# Polar metabolites and lipids in portal vein and cardiac plasma of high-fat-fed C57BL/6J, 129S1 and 129S6 mice

Male mice of three inbred strains were fed a 60% fat diet for 12 weeks, briefly fasted, and then bled from both the portal vein and the heart. Portal blood drains the intestine before it reaches the liver, so comparing it with cardiac blood shows which molecules the gut adds and which the liver removes. C57BL/6J mice become obese and insulin resistant on this diet, while 129S1 and 129S6 mice resist it; the two 129 substrains came from different vendors and so carry different gut microbiota. Polar metabolites were measured by HILIC chromatography with positive-mode mass spectrometry.

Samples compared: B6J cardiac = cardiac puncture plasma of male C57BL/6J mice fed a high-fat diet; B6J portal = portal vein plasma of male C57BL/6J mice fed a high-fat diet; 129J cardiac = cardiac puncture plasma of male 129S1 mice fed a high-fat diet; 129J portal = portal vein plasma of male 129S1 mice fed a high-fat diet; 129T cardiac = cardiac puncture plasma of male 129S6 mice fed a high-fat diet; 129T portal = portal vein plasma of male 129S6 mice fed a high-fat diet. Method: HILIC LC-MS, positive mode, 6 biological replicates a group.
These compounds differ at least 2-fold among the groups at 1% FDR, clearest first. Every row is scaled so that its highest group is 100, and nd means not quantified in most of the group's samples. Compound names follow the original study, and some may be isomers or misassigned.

| metabolite | B6J cardiac | B6J portal | 129J cardiac | 129J portal | 129T cardiac | 129T portal |
| --- | --- | --- | --- | --- | --- | --- |
| PC P-38:5 or PC O-38:6 | 14 | 43 | 37 | 100 | 23 | 85 |
| PC P-34:2 or PC O-34:3 | 12 | 14 | 72 | 75 | 90 | 100 |
| Acisoga | 19 | 29 | 64 | 84 | 72 | 100 |
| N6-Methyllysine | 100 | 82 | 23 | 24 | 35 | 28 |
| PE P-34:1 or PE O-34:2 | 30 | 35 | 88 | 100 | 81 | 87 |
| PE P-34:2 or PE O-34:3 | 30 | 34 | 91 | 92 | 96 | 100 |
| CAR 5:0 | 28 | 31 | 86 | 100 | 77 | 85 |
| Thiamine | 99 | 46 | 69 | 30 | 100 | 42 |
| Ureidopropionic acid | 100 | 66 | 29 | 17 | 36 | 27 |
| LPC 16:1 | 93 | 100 | 45 | 50 | 35 | 40 |
| PC P-38:6 or PC O-38:7 | 48 | 33 | 100 | 63 | 95 | 61 |
| Glutamine | 100 | 53 | 87 | 39 | 90 | 38 |
| PE 34:2 | 39 | 43 | 81 | 94 | 89 | 100 |
| Methionine sulfoxide | 31 | 23 | 90 | 28 | 100 | 21 |
| Glutamic acid | 36 | 86 | 49 | 100 | 33 | 74 |
| Sphinganine | 100 | 58 | 33 | 11 | 39 | 14 |
| PC O-36:5 or PC P-36:4 | 37 | 38 | 88 | 91 | 98 | 100 |
| Trimethylamine N-oxide | 100 | 97 | 24 | 23 | 34 | 35 |
| Cytosine | 84 | 28 | 88 | 36 | 100 | 36 |
| PE P-38:5 or PE O-38:6 | 37 | 41 | 98 | 100 | 83 | 83 |
| Imidazoleacetic acid | 31 | 36 | 77 | 50 | 100 | 64 |
| Hypotaurine | 100 | 74 | 30 | 18 | 28 | 9 |
| PE P-36:4 or PE O-36:5 | 44 | 49 | 95 | 100 | 88 | 91 |
| 7-Methylguanine | 100 | 48 | 55 | 27 | 88 | 39 |
| Ala-Ala | 100 | 57 | 61 | 27 | 93 | 31 |
| Cer 18:1;O2/16:0 | 97 | 100 | 37 | 36 | 31 | 31 |
| PE 34:0 | 87 | 100 | 31 | 36 | 37 | 33 |
| N6,N6-Dimethyllysine | 100 | 61 | 37 | 27 | 60 | 34 |
| Kynurenic acid | 49 | 19 | 77 | 25 | 100 | 47 |
| PE P-38:6 or PE O-38:7 | 49 | 53 | 96 | 100 | 84 | 88 |
| 1-Methylnicotinamide | 100 | 78 | 38 | 36 | 54 | 40 |
| Aminoisobutyric acid | 100 | 100 | 60 | 60 | 54 | 44 |
| Phosphocholine | 46 | 64 | 42 | 100 | 34 | 73 |
| Dimethylglycine | 63 | 40 | 70 | 42 | 100 | 58 |
| Pipecolic acid | 51 | 39 | 69 | 45 | 100 | 62 |
| N-Acetylgalactosamine | 65 | 100 | 34 | 69 | 44 | 74 |
| Anserine | 100 | 88 | 35 | 34 | 35 | 36 |
| CAR 18:1;O | 100 | 99 | 60 | 66 | 45 | 44 |
| Deoxycytidine | 100 | 62 | 70 | 44 | 90 | 52 |
| Putrescine | 100 | 45 | 96 | 53 | 71 | 42 |
| 5-Methylcytidine | 80 | 44 | 84 | 50 | 100 | 58 |
| Acetylcholine | 100 | 90 | 54 | 39 | 45 | 33 |
| N-Acetylputrescine | 100 | 95 | 43 | 50 | 58 | 61 |
| N-Acetylarginine | 80 | 62 | 51 | 31 | 100 | 43 |
| Ornithine | 90 | 100 | 50 | 65 | 46 | 58 |
| Adenosine | 100 | 87 | 44 | 32 | 37 | 42 |
| Histamine | 44 | 75 | 34 | 75 | 43 | 100 |
| 1-Methylhistamine | 100 | 85 | 50 | 37 | 67 | 53 |
| CAR 4:0;O | 42 | 39 | 100 | 89 | 91 | 81 |
| CAR DC3:0(2Me) | 82 | 47 | 98 | 49 | 100 | 68 |

Glutamine is higher in cardiac than in portal plasma in all three strains, and glutamic acid shows the opposite pattern, consistent with the gut taking up glutamine and releasing glutamate. Trimethylamine N-oxide, anserine, hypotaurine and N6-methyllysine are higher in C57BL/6J plasma from both sites, while several ether-linked PE and PC species are lower. Trimethylamine N-oxide is made in the liver from trimethylamine that gut bacteria produce, so it reflects both the microbiota and the host.